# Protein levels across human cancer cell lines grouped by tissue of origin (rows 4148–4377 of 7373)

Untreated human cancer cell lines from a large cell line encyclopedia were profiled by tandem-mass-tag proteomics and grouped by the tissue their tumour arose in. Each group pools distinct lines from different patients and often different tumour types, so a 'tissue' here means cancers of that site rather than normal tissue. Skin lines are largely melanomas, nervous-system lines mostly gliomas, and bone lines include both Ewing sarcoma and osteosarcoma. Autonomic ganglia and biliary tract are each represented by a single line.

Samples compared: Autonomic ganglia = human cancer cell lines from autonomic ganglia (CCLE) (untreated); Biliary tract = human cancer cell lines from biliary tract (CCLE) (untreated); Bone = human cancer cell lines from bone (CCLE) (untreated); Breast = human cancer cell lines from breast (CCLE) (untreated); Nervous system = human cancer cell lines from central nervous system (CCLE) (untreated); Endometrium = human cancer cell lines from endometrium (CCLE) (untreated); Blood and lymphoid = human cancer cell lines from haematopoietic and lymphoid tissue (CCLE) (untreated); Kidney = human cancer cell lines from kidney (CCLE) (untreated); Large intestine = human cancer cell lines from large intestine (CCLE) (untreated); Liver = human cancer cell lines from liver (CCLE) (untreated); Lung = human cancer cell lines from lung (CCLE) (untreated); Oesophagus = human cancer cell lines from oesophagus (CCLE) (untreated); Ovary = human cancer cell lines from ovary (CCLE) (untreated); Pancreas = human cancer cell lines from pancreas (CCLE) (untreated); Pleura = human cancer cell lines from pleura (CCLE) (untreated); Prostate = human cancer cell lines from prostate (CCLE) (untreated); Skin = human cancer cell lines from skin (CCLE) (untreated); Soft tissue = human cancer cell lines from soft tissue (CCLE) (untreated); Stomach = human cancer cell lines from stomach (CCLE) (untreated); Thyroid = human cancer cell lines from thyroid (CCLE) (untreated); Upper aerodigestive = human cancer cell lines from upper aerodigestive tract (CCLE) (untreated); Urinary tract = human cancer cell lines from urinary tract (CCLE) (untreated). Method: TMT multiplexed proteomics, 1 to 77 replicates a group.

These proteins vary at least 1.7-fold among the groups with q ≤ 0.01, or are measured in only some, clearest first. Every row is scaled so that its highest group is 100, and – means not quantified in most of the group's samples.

gene	accession	Autonomic ganglia	Biliary tract	Bone	Breast	Nervous system	Endometrium	Blood and lymphoid	Kidney	Large intestine	Liver	Lung	Oesophagus	Ovary	Pancreas	Pleura	Prostate	Skin	Soft tissue	Stomach	Thyroid	Upper aerodigestive	Urinary tract
LRRC40	Q9H9A6	56	66	74	63	62	52	100	76	60	72	61	54	71	56	78	61	70	80	55	73	46	72
ATP6AP1	Q15904	100	96	72	73	76	68	44	70	58	51	62	60	54	71	66	67	82	59	53	51	74	56
EXOC6	Q8TAG9	45	92	58	85	59	66	92	70	100	84	74	60	68	73	51	73	69	53	93	94	49	61
CBX1	P83916	85	47	95	48	46	75	77	35	52	58	56	52	64	60	37	100	44	51	51	38	46	71
RASSF3	Q86WH2	100	29	51	40	37	56	41	52	49	44	54	34	48	49	97	–	86	67	41	46	53	60
EAF1	Q96JC9	56	50	57	66	52	73	100	45	66	60	63	82	66	61	63	97	58	57	59	44	56	75
YIPF1	Q9Y548	–	100	62	82	98	81	34	58	60	79	78	69	78	66	71	89	65	73	61	67	80	81
SKA1	Q96BD8	59	28	87	51	46	75	100	62	67	53	58	49	37	48	30	51	67	58	48	43	32	70
GPD1L	Q8N335	35	100	49	56	69	65	81	45	83	56	53	47	54	57	58	59	70	42	70	51	44	55
DNMBP	Q6XZF7	47	40	32	25	45	36	29	41	36	34	40	33	31	44	77	25	33	52	29	100	36	48
SPPL2A	Q8TCT8	–	–	64	49	87	47	25	61	46	62	51	56	43	53	44	63	55	51	43	51	100	–
SNAPC2	Q13487	75	36	80	56	51	65	83	23	61	53	46	70	50	45	39	55	–	47	45	44	100	62
GAL3ST1	Q99999	–	–	15	–	–	24	–	100	–	–	–	–	–	–	12	–	–	20	–	–	–	–
RNF169	Q8NCN4	67	80	72	66	41	72	100	44	59	54	57	81	65	64	51	73	48	52	54	51	76	74
TMBIM6	P55061	32	62	28	51	39	38	20	59	41	44	46	35	39	58	35	100	28	32	48	47	85	45
FBXL2	Q9UKC9	–	–	31	–	–	34	–	37	–	–	–	–	–	–	100	–	–	–	–	62	–	–
PMS2	P54278	42	100	55	60	67	25	64	51	52	49	61	69	42	54	47	61	71	73	56	48	55	52
CEP41	Q9BYV8	91	41	64	64	100	41	100	71	62	65	64	51	67	59	42	53	99	73	48	78	47	74
SUCO	Q9UBS9	27	100	30	27	24	31	22	29	26	30	28	21	29	26	16	32	27	34	26	27	29	31
TP53BP2	Q13625	53	100	61	45	45	64	48	88	47	53	42	55	55	48	40	48	53	46	47	41	40	49
SLC25A1	P53007	67	100	37	74	68	53	32	63	58	83	51	46	56	72	95	67	52	53	55	68	65	61
AP3D1	O14617	45	60	37	68	78	53	52	86	65	58	58	48	48	55	100	52	77	72	63	93	44	42
CTNNAL1	Q9UBT7	–	67	62	49	100	52	34	59	47	93	58	74	64	55	88	79	55	66	36	–	57	66
DACH1	Q9UI36	100	15	25	17	22	22	21	10	40	18	16	22	25	20	14	21	14	24	13	14	20	15
ANXA11	P50995	52	100	46	46	34	47	65	73	72	44	43	43	56	69	79	53	45	33	46	45	55	46
IAH1	Q2TAA2	45	37	60	52	46	24	78	100	60	51	57	26	47	68	93	67	52	43	48	40	37	34
TRIM9	Q9C026	100	–	21	–	23	–	26	19	–	19	–	18	13	–	8	–	42	18	17	–	–	22
RBM4B	Q9BQ04	70	41	75	53	41	84	100	42	62	56	51	59	60	51	19	81	47	45	43	36	70	56
ME1	P48163	80	48	63	54	34	57	19	85	70	61	61	91	43	42	95	100	46	37	67	42	54	35
B4GALT1	P15291	39	88	44	75	100	62	38	73	60	58	63	70	55	60	80	68	39	45	85	85	84	65
HTATSF1	O43719	45	54	91	71	52	95	55	45	71	51	74	82	64	64	48	54	50	52	65	37	75	100
STAMBPL1	Q96FJ0	100	56	70	29	47	32	47	62	79	38	63	34	28	72	32	49	58	28	59	37	40	44
PRPSAP1	Q14558	61	66	39	73	63	48	87	100	79	68	62	53	59	46	91	57	65	63	69	97	41	48
HIP1R	O75146	30	100	57	65	47	61	37	63	52	59	47	51	51	44	37	42	37	36	59	37	49	53
RIGI	O95786	27	30	24	48	42	30	39	63	31	37	34	28	51	49	77	35	30	50	31	100	54	78
BLVRA	P53004	95	100	33	58	63	31	42	85	39	54	45	36	32	44	61	62	57	46	47	51	36	25
TMEM214	Q6NUQ4	49	60	50	49	98	58	37	78	52	58	58	53	61	61	61	47	67	62	50	100	64	54
CDR2L	Q86X02	100	54	46	82	77	76	36	68	45	80	63	59	83	60	50	70	42	95	80	51	48	69
CXorf38	Q8TB03	82	60	47	58	68	57	100	86	72	68	62	40	59	65	98	39	75	78	57	71	54	54
PHF21A	Q96BD5	100	44	97	45	53	49	58	34	40	47	55	44	45	48	51	49	51	61	36	46	53	53
CHST14	Q8NCH0	47	30	58	34	100	38	26	52	35	40	45	46	41	47	40	44	51	57	33	74	46	48
PITPNA	Q00169	31	66	47	67	69	54	77	80	68	52	60	54	44	42	72	100	82	57	69	82	55	49
SLC20A1	Q8WUM9	57	64	41	39	78	50	34	31	41	48	58	39	50	79	100	45	83	76	34	53	59	70
MYL9	P24844	23	46	33	48	53	36	58	100	45	48	37	35	47	44	51	33	38	40	40	59	37	59
CCDC93	Q567U6	51	38	31	47	57	40	42	61	42	45	44	30	48	38	66	36	53	37	46	100	32	40
HEATR5A	Q86XA9	31	–	40	58	58	42	36	46	52	45	60	52	54	43	100	–	70	55	54	45	45	40
PHF2	O75151	44	59	70	60	70	46	47	46	65	56	54	80	54	58	73	71	42	69	70	85	100	66
PTPN3	P26045	42	89	35	80	36	96	–	77	69	60	56	94	58	69	84	–	50	61	72	–	100	88
STK3	Q13188	67	43	70	76	43	62	88	71	59	49	62	65	69	72	100	58	66	48	72	61	69	86
RAB39B	Q96DA2	–	–	61	39	100	–	–	22	–	–	40	20	49	27	9	96	35	81	–	32	21	–
HAGH	Q16775	82	66	35	69	62	85	100	68	70	57	73	53	68	68	59	98	85	51	68	67	52	63
ACBD7	Q8N6N7	56	26	29	60	31	80	100	37	63	44	43	46	45	37	20	48	27	48	18	25	–	39
BAD	Q92934	67	34	55	63	68	81	55	60	60	52	63	79	94	83	73	100	44	48	57	34	85	65
CC2D1B	Q5T0F9	64	45	55	60	100	60	70	87	61	70	66	49	67	66	75	60	98	72	69	97	53	79
POLR2D	O15514	69	63	100	46	42	76	51	45	48	55	57	64	52	56	38	60	45	58	43	36	65	59
U2AF2	P26368	83	100	100	70	61	91	96	51	65	68	77	85	80	71	45	97	60	75	70	51	80	84
TRIQK	Q629K1	–	69	28	56	43	29	23	64	39	38	46	34	49	63	51	100	47	39	40	72	57	42
SOD2	P04179	22	71	44	40	71	40	43	67	46	65	43	41	40	46	100	39	34	33	33	72	97	49
LSM6	P62312	100	46	81	57	49	69	84	56	67	62	65	62	67	62	39	64	52	61	58	43	58	57
POLR2H	P52434	85	78	85	59	54	100	57	56	62	60	64	73	64	68	59	65	67	84	56	37	60	59
QPCT	Q16769	–	–	–	25	–	–	–	21	–	–	–	–	–	–	23	22	100	–	–	25	–	–
SLC25A25	Q6KCM7	58	76	63	48	100	62	37	35	52	44	52	55	46	54	62	66	48	88	51	56	60	58
CHMP1A	Q9HD42	61	46	55	86	53	57	100	83	78	61	67	54	54	69	62	68	61	69	54	51	56	79
TBC1D4	O60343	76	29	67	47	34	41	78	56	83	47	48	45	43	43	100	49	68	38	64	63	33	60
TARDBP	Q13148	74	51	100	58	52	83	52	45	54	63	64	76	62	63	50	72	51	65	52	49	66	64
WNK1	Q9H4A3	60	60	53	71	55	51	100	76	63	73	69	53	65	57	93	47	79	71	66	58	51	51
STK17A	Q9UEE5	32	50	28	28	47	39	25	100	19	28	32	38	31	57	38	20	49	48	50	62	34	30
INO80E	Q8NBZ0	77	44	78	64	45	65	100	56	73	70	70	84	68	69	47	88	68	67	77	38	92	74
SMARCE1	Q969G3	67	51	100	53	49	50	72	36	46	53	56	73	45	50	36	58	45	44	44	34	49	57
COMTD1	Q86VU5	34	100	18	44	25	39	32	41	47	41	42	41	53	46	48	77	31	28	35	41	56	33
C8orf33	Q9H7E9	77	44	37	64	51	45	80	75	53	48	57	38	58	37	75	36	62	68	56	100	56	44
MYO10	Q9HD67	40	100	56	40	46	38	29	47	39	38	40	41	43	34	86	28	75	61	50	57	44	35
ATRAID	Q6UW56	61	95	74	66	98	80	39	78	63	66	73	72	74	90	95	100	83	63	60	51	89	68
RBMX	H3BT71	100	36	84	52	48	63	72	43	50	53	55	54	53	60	36	65	51	64	55	49	67	60
MFN1	Q8IWA4	71	97	87	82	100	90	47	86	66	76	81	87	85	84	88	70	82	89	73	83	86	84
TALDO1	P37837	38	36	37	48	48	49	80	100	63	59	56	56	50	75	95	60	62	37	50	79	44	40
GBF1	Q92538	45	91	48	65	97	64	55	100	63	69	67	53	76	67	81	67	72	94	73	87	73	61
CDK4	P11802	66	30	89	56	53	62	58	53	40	45	48	33	56	38	100	61	55	85	45	37	33	71
PRKRA	O75569	71	53	66	61	50	59	100	51	63	70	62	56	54	73	49	53	54	65	63	43	48	43
ALDH1B1	P30837	53	81	45	43	43	73	36	53	76	64	53	39	49	47	61	100	62	94	59	67	41	52
HNRNPF	P52597	100	91	79	76	53	85	98	70	75	73	72	95	85	88	49	100	64	72	66	41	82	84
CHD1L	Q86WJ1	52	100	47	49	50	41	87	52	63	73	57	42	57	55	76	55	65	51	75	49	44	55
THAP4	Q8WY91	94	–	89	61	36	62	100	54	74	60	62	61	54	61	46	75	58	74	62	26	44	45
DOP1B	Q9Y3R5	34	–	35	77	54	43	49	100	62	56	55	41	50	53	67	77	48	48	53	44	41	48
ATP1A3	P13637	46	72	55	68	92	91	47	65	93	72	66	83	81	75	45	91	73	53	82	74	100	70
STAT1	P42224	28	27	19	38	35	28	28	100	30	30	30	33	26	29	40	23	37	33	31	44	34	33
ABCB4	P21439	–	100	12	16	–	13	–	32	46	23	13	13	13	16	16	13	14	10	10	17	–	13
SP6	Q3SY56	–	–	–	68	–	–	–	–	57	–	21	–	–	–	–	36	–	16	37	22	31	100
ALG12	Q9BV10	47	–	76	72	96	61	43	73	70	87	74	71	74	100	79	–	92	94	83	63	97	81
ATP6AP2	O75787	100	59	65	56	70	55	36	55	44	45	47	40	51	43	44	78	50	42	52	44	66	60
MTCL2	O94964	97	60	54	71	85	50	47	59	36	53	54	54	46	54	90	100	71	62	54	89	50	74
RPN2	P04844	34	71	71	72	86	63	43	64	65	84	66	63	69	66	65	66	63	74	78	100	72	69
MYH10	P35580	50	69	69	55	68	69	62	77	43	77	59	48	77	40	79	55	90	67	38	100	48	64
NUB1	Q9Y5A7	36	61	32	59	61	46	78	100	89	70	65	46	59	64	54	65	65	52	70	80	46	69
HELZ2	Q9BYK8	–	37	35	57	66	35	39	60	58	51	53	49	48	75	100	53	50	40	67	79	84	56
GALE	Q14376	71	48	47	47	55	48	43	79	82	50	51	47	52	64	100	57	70	36	82	82	50	50
SRSF7	Q16629	85	61	83	70	60	88	100	55	74	68	75	82	82	75	50	84	65	70	66	50	78	70
TMCO1	Q9UM00	39	81	44	59	87	46	36	79	52	85	62	68	64	62	59	46	55	42	59	79	100	79
SLC29A1	Q99808	10	100	27	36	32	41	30	32	35	36	30	42	35	25	25	33	24	55	33	20	40	40
LARS1	Q9P2J5	43	45	56	57	58	39	77	81	69	57	63	48	53	51	81	44	59	55	61	100	48	59
PHF12	Q96QT6	39	51	64	59	53	87	51	40	51	53	57	76	53	65	39	100	47	68	55	56	65	59
COPB1	P53618	37	52	41	65	61	45	60	100	65	64	57	44	64	58	87	59	64	69	65	98	46	50
RAC1	P63000	72	78	55	79	81	59	93	78	80	72	68	75	71	73	69	53	79	62	100	75	95	67
MAD2L2	Q9UI95	–	63	91	48	61	67	53	41	39	51	57	77	52	40	46	37	55	100	47	33	61	53
EML4	Q9HC35	38	56	52	46	36	44	44	64	82	79	51	52	60	56	68	33	45	100	62	43	35	55
KIFC1	Q9BW19	53	44	100	69	53	66	79	41	59	71	69	69	73	59	26	51	49	64	39	44	62	55
FUT8	Q9BYC5	28	31	31	36	54	27	27	29	36	25	32	38	41	49	61	22	24	22	50	100	39	42
ARIH2	O95376	46	52	68	78	65	60	93	71	70	68	77	54	53	55	75	63	91	100	70	75	35	63
MIA3	Q5JRA6	83	85	74	74	76	91	54	52	53	86	66	78	63	67	49	100	55	79	72	59	69	66
SNRNP70	P08621	83	53	92	69	64	90	100	53	67	67	77	86	77	73	61	78	62	75	68	48	89	76
COQ8B	Q96D53	65	84	96	69	67	76	41	60	64	81	72	75	83	75	74	76	77	100	58	47	80	60
GOT2	P00505	64	100	48	57	51	77	43	54	65	58	69	85	61	74	89	84	53	67	63	68	82	65
NUMA1	Q14980	47	81	100	74	62	71	56	37	57	63	65	84	67	74	44	89	43	62	75	65	85	74
MTHFS	P49914	56	69	27	70	51	84	82	78	84	85	77	75	78	81	74	83	76	100	80	79	58	58
DAZAP1	Q96EP5	72	45	87	60	45	69	100	55	61	63	66	82	63	63	45	92	55	68	56	37	66	80
CHPF	Q8IZ52	75	61	80	73	79	62	42	66	64	62	59	66	62	59	73	72	100	94	68	78	69	58
BTD	P43251	28	20	52	67	56	49	36	30	58	49	41	43	43	51	40	100	62	44	55	49	41	67
PISD	Q9UG56	42	32	53	49	51	62	42	63	52	54	51	66	60	53	55	53	42	46	48	66	100	58
GAS2	O43903	23	–	16	–	–	–	–	–	–	100	–	–	15	–	10	–	–	74	–	–	–	–
SKIL	P12757	64	–	100	41	42	52	74	29	65	74	51	81	68	96	62	45	52	56	54	43	72	56
IFIT5	Q13325	49	49	35	43	73	22	33	72	47	41	39	34	41	52	100	35	62	66	48	76	56	45
EEF2K	O00418	81	72	51	72	55	63	100	60	68	61	60	75	45	59	73	63	71	85	79	58	55	62
PRUNE1	Q86TP1	79	–	65	82	42	57	100	69	63	66	60	54	55	50	38	96	60	59	65	41	40	52
NOL4	O94818	100	46	39	22	36	41	20	31	39	32	31	26	36	52	35	22	27	33	40	30	24	38
ACADM	P11310	50	76	50	52	44	67	100	47	49	57	62	50	58	67	31	69	79	65	46	31	59	73
GPR107	Q5VW38	68	42	78	72	70	60	38	74	47	63	59	63	60	60	57	100	47	58	59	72	79	62
ZCCHC9	Q8N567	82	78	50	49	52	71	93	45	74	88	71	64	66	70	100	51	82	77	61	52	88	78
SRA1	Q9HD15	76	27	37	62	53	59	100	80	62	54	69	60	75	57	80	65	66	60	68	54	42	57
FABP4	P15090	11	45	–	–	14	13	17	–	14	14	–	11	–	21	15	20	–	14	–	15	20	100
SCD5	Q86SK9	–	–	89	82	68	100	23	28	37	36	48	94	95	55	56	31	60	72	36	63	77	79
APAF1	O14727	36	–	60	65	48	53	92	100	86	70	64	58	63	65	87	61	71	89	69	84	55	58
TOMM22	Q9NS69	89	98	83	69	70	100	56	67	74	93	81	89	84	77	72	72	79	85	64	64	96	74
SFRP1	Q8N474	49	32	–	31	92	26	25	18	–	18	–	–	–	–	100	–	49	–	–	–	38	26
ACTL6A	O96019	52	46	100	51	47	61	57	38	46	48	45	62	48	51	31	51	44	48	45	41	54	51
RHOB	P62745	59	100	73	62	91	73	37	85	60	77	54	64	71	61	83	55	59	81	81	38	61	42
ABCA2	Q9BZC7	–	–	17	30	47	31	19	28	23	–	23	22	19	21	100	34	23	31	25	–	24	36
PANK2	Q9BZ23	31	39	39	40	43	28	45	44	33	41	38	38	32	34	69	40	53	47	41	100	38	37
CAMK2G	Q13555	100	58	73	81	62	57	53	72	67	52	62	67	67	71	75	55	39	53	73	80	59	78
FGFRL1	Q8N441	–	–	51	–	–	76	40	70	–	–	–	48	70	–	22	–	–	100	69	39	52	–
THNSL1	Q8IYQ7	36	100	52	36	36	53	29	33	53	42	46	38	38	46	26	66	38	57	42	32	42	27
COA7	Q96BR5	68	49	81	58	33	80	80	30	66	71	63	81	61	51	45	100	58	65	54	41	52	78
CPS1	P31327	73	100	28	19	47	31	16	21	24	45	27	20	31	20	32	30	29	73	27	57	21	25
HSDL1	Q3SXM5	56	100	63	64	88	59	41	50	49	67	77	39	63	74	68	53	71	57	42	74	52	66
ATP6V1A	P38606	76	98	75	60	83	76	55	61	51	56	63	56	59	56	67	87	100	72	56	72	61	61
TNS2	Q63HR2	–	51	19	–	31	16	10	–	–	18	–	14	21	–	16	–	–	35	10	100	–	–
RPS9	P46781	36	59	44	62	71	34	67	75	67	60	60	52	59	62	89	48	68	69	73	100	68	52
PDIA4	P13667	59	49	50	57	94	100	41	68	63	64	63	55	65	74	39	77	74	78	64	39	69	74
VDAC2	P45880	93	86	62	58	54	75	53	57	58	66	68	72	82	80	51	100	47	61	54	39	86	63
CERCAM	Q5T4B2	41	–	59	–	–	70	25	41	–	–	–	–	–	–	67	38	48	94	–	100	38	46
FAM234A	Q9H0X4	64	96	59	62	100	71	37	75	70	56	57	74	49	69	46	67	57	69	59	40	80	56
HEATR5B	Q9P2D3	–	57	31	60	56	45	60	73	69	58	58	54	52	56	100	50	55	53	73	58	54	50
PTPN1	P18031	36	58	49	48	59	44	35	56	39	46	47	57	51	61	100	33	67	68	37	81	78	64
NSUN5	Q96P11	37	100	39	55	46	65	88	53	74	63	68	74	58	62	63	53	76	58	73	46	73	46
PSMD4	P55036	78	38	51	55	54	63	100	49	57	53	62	57	53	53	53	61	56	55	54	42	49	52
SRP9	P49458	93	63	100	60	56	81	81	54	67	66	72	77	72	66	48	97	60	71	53	42	62	59
TBL2	Q9Y4P3	38	55	44	53	100	52	37	74	63	60	59	58	60	65	47	55	62	72	72	67	70	46
TMED8	Q6PL24	80	47	55	73	55	67	100	52	58	54	85	60	49	57	66	70	100	48	85	59	55	65
PRDX6	P30041	100	36	38	73	46	60	88	76	57	62	56	50	61	49	42	85	62	61	60	45	33	38
DRG2	P55039	25	40	35	57	53	38	58	78	55	56	52	43	44	39	100	41	63	48	52	89	39	41
HECA	Q9UBI9	55	36	79	69	63	52	94	48	74	59	49	59	50	47	50	40	47	51	64	100	71	70
ZNF346	Q9UL40	83	37	99	72	64	100	86	55	58	64	71	78	76	64	58	92	65	61	65	44	76	68
SOX3	P41225	–	–	–	–	–	–	–	–	–	–	–	100	–	–	12	–	–	–	–	–	–	–
IRGQ	Q8WZA9	67	43	62	68	56	62	100	61	61	68	62	46	55	45	46	73	77	58	67	47	41	47
ERBIN	Q96RT1	33	100	39	31	40	46	24	41	33	40	35	33	31	51	41	25	29	25	50	29	31	44
EEF1A1P5	Q5VTE0	80	34	55	65	65	51	89	82	67	62	62	60	62	47	76	50	69	64	57	100	50	71
RP9	Q8TA86	100	29	62	50	47	53	78	44	64	57	57	64	44	39	32	43	61	40	64	36	47	42
MYL4	P12829	40	64	56	50	50	42	100	45	57	65	60	57	63	38	40	59	50	48	47	34	70	58
CLIC1	O00299	57	45	48	57	52	44	100	92	77	68	54	38	55	73	67	47	70	45	83	74	41	66
GRB10	Q13322	21	68	60	41	100	38	41	63	42	52	52	36	46	40	28	63	65	20	67	54	33	44
WDR1	O75083	42	50	48	56	64	51	73	100	57	63	55	46	49	53	77	54	69	64	54	97	43	66
HNRNPH1	G8JLB6	66	51	100	52	48	83	81	39	53	54	64	69	56	49	43	63	52	62	48	38	59	65
PDPR	Q8NCN5	46	100	61	50	60	60	31	48	56	51	56	58	58	67	91	48	51	48	50	69	50	51
CD22	P20273	24	66	26	–	18	16	100	18	–	21	–	–	–	–	14	–	–	21	–	11	–	–
GLS2	Q9UI32	–	100	–	–	–	–	–	–	–	–	–	–	–	–	–	13	–	–	–	16	–	–
RIN3	Q8TB24	–	–	22	–	42	35	61	33	–	–	–	–	24	–	100	16	60	20	–	56	–	–
RETREG3	Q86VR2	62	84	71	72	100	79	50	91	75	79	79	65	83	89	80	47	72	74	68	93	89	92
DYNLT1	P63172	67	100	59	53	53	41	45	64	45	47	60	49	48	41	89	50	33	82	35	65	46	39
PGM1	P36871	28	38	38	71	72	52	62	90	52	55	62	46	57	52	58	59	100	73	77	76	39	53
LENG9	Q96B70	71	62	89	81	33	44	100	59	82	45	73	76	61	84	38	81	73	54	88	40	72	40
KIFC3	Q9BVG8	–	85	48	44	43	32	28	100	32	60	48	34	48	48	88	29	45	26	33	49	54	56
ZBTB48	P10074	40	–	76	57	52	60	93	–	63	–	64	68	61	55	36	89	67	60	69	66	100	75
NCOA5	Q9HCD5	58	41	100	55	47	71	71	50	58	65	60	73	54	59	37	91	53	73	51	31	59	67
KNSTRN	Q9Y448	63	45	88	62	58	59	100	59	57	55	60	77	42	54	34	73	54	53	47	49	45	77
PNPLA6	Q8IY17	29	83	34	50	79	37	33	60	44	48	54	38	48	55	77	44	52	65	44	100	45	67
SDHAF2	Q9NX18	22	100	16	26	28	32	20	20	20	33	26	34	18	23	22	19	15	15	16	28	27	19
EIF2B4	Q9UI10	58	52	56	68	64	42	78	71	63	61	58	48	58	52	72	47	67	54	60	100	42	50
NUDT21	O43809	78	61	100	59	55	88	54	49	58	70	70	72	70	71	49	71	52	66	55	52	77	70
TMEM14C	Q9P0S9	53	100	49	50	73	35	30	63	41	54	53	37	64	59	79	53	51	41	44	67	50	48
SLC35E1	Q96K37	56	65	44	76	76	56	38	78	44	51	64	68	55	60	46	95	53	64	61	100	65	55
BORCS6	Q96GS4	48	92	66	71	63	96	100	70	79	72	75	72	72	64	37	94	66	58	73	23	72	60
INPP1	P49441	37	51	38	26	40	42	31	52	74	51	47	39	34	61	100	33	55	53	93	76	46	42
CLN5	O75503	53	100	67	37	80	67	35	40	64	36	40	52	53	56	49	92	77	72	62	33	57	42
KDM1A	O60341	78	86	100	82	57	96	67	47	67	77	79	85	83	74	53	66	60	97	78	69	83	78
CHMP4C	Q96CF2	74	82	36	76	48	51	100	81	99	64	64	57	61	82	82	78	52	37	98	34	68	78
TCTN2	Q96GX1	60	100	25	–	29	42	18	–	–	29	–	33	42	–	38	–	–	46	–	18	30	44
MSH6	P52701	33	90	53	59	48	39	80	53	49	63	62	57	68	48	100	35	52	68	54	52	47	51
UBQLN2	Q9UHD9	68	39	55	69	58	66	100	63	62	61	67	64	62	52	68	74	64	67	63	63	48	66
SHKBP1	Q8TBC3	–	43	30	36	48	32	38	46	36	45	36	51	51	36	87	16	41	31	29	100	40	60
SLCO4A1	Q96BD0	–	51	32	40	26	83	35	89	76	37	44	35	63	100	60	53	34	29	70	38	64	62
PRKACA	P17612	52	42	42	93	98	55	56	62	62	52	62	42	56	50	62	47	69	73	63	100	45	66
CINP	Q9BW66	100	62	77	65	66	91	95	69	74	64	75	80	71	51	67	79	73	69	70	66	39	56
PLPP6	Q8IY26	–	–	100	41	39	–	–	33	53	43	41	43	40	36	28	64	29	32	36	16	61	63
ULK3	Q6PHR2	–	–	65	68	68	41	100	56	68	64	65	55	54	58	54	62	97	73	69	66	54	39
TAPBP	O15533	35	48	28	67	73	28	58	90	43	28	47	42	33	63	39	29	46	37	50	40	100	59
SHARPIN	Q9H0F6	84	48	80	70	48	37	100	61	60	59	57	50	64	63	85	59	60	52	83	64	50	69
CXCL5	P42830	–	–	14	–	–	–	–	–	–	–	–	14	–	–	24	–	–	–	32	100	–	–
LRRC8B	Q6P9F7	–	–	90	–	–	–	59	–	62	–	71	100	75	–	–	–	–	58	–	16	–	55
GLUD1	P00367	56	86	51	47	56	63	43	73	51	100	59	71	66	80	57	58	47	53	54	60	97	65
MTERF3	Q96E29	41	100	52	42	41	51	36	38	44	43	47	48	51	49	49	50	46	57	30	55	59	32
MX2	P20592	14	23	21	26	28	19	33	29	26	23	26	27	24	41	29	23	38	19	28	31	78	100
NIT2	Q9NQR4	58	64	46	62	50	51	100	66	81	54	62	71	55	67	66	84	87	70	72	53	45	69
SAFB2	Q14151	98	60	100	59	56	79	98	52	62	72	67	80	63	71	39	90	62	67	54	39	75	76
PCDHGC4	Q9Y5F7	–	20	51	26	100	29	12	36	17	–	28	21	–	29	39	21	46	37	25	45	–	23
RNF213	Q63HN8	36	45	27	54	54	32	43	100	47	53	48	37	45	61	63	43	47	44	45	53	50	40
VPS35	Q96QK1	46	70	39	72	82	58	58	92	76	71	64	53	68	70	100	53	66	71	81	97	57	66
SNX14	Q9Y5W7	30	70	39	43	59	34	31	41	40	47	44	38	45	39	66	37	45	40	35	100	55	36
PICK1	Q9NRD5	–	–	39	56	46	59	46	52	86	57	62	45	53	57	33	89	50	69	100	14	32	54
PAAF1	Q9BRP4	47	44	63	58	70	52	100	71	58	65	64	50	62	62	67	71	67	64	56	77	52	51
MSI2	B4DHE8	79	69	59	56	55	72	100	37	97	66	71	49	53	47	41	80	94	68	68	34	38	38
TRADD	Q15628	66	42	33	59	56	39	46	72	40	40	45	42	40	49	100	40	52	46	41	20	46	47
DNAJC24	Q6P3W2	87	–	57	–	45	52	100	–	–	44	–	–	53	40	69	31	–	42	–	55	–	56
GFI1	Q99684	38	37	19	–	20	28	100	–	–	–	–	–	–	–	29	16	–	19	–	21	–	–
TNPO3	Q9Y5L0	42	88	61	67	86	55	77	100	80	71	67	59	65	66	63	64	84	64	73	86	49	55
DTWD1	Q8N5C7	–	–	33	24	45	29	48	35	30	24	28	–	20	36	100	18	34	23	–	40	–	–
LYSMD1	Q96S90	100	41	62	70	41	52	89	56	48	45	60	38	45	35	47	71	83	51	49	34	31	53
SPAST	Q9UBP0	91	68	68	62	64	63	100	69	70	68	71	71	58	63	76	68	59	59	61	60	53	54
ZCCHC3	Q9NUD5	76	49	76	46	39	48	90	38	42	72	51	50	43	38	49	48	56	100	57	66	43	49
SEMA4D	Q92854	51	100	58	46	46	80	81	48	80	49	42	61	65	50	32	44	23	42	47	48	47	63
UEVLD	Q8IX04	66	42	35	70	79	58	46	100	67	57	62	57	53	68	82	87	64	78	48	92	62	69
NSMCE2	Q96MF7	80	71	77	63	48	60	100	53	65	64	66	77	69	67	45	58	60	55	57	52	81	60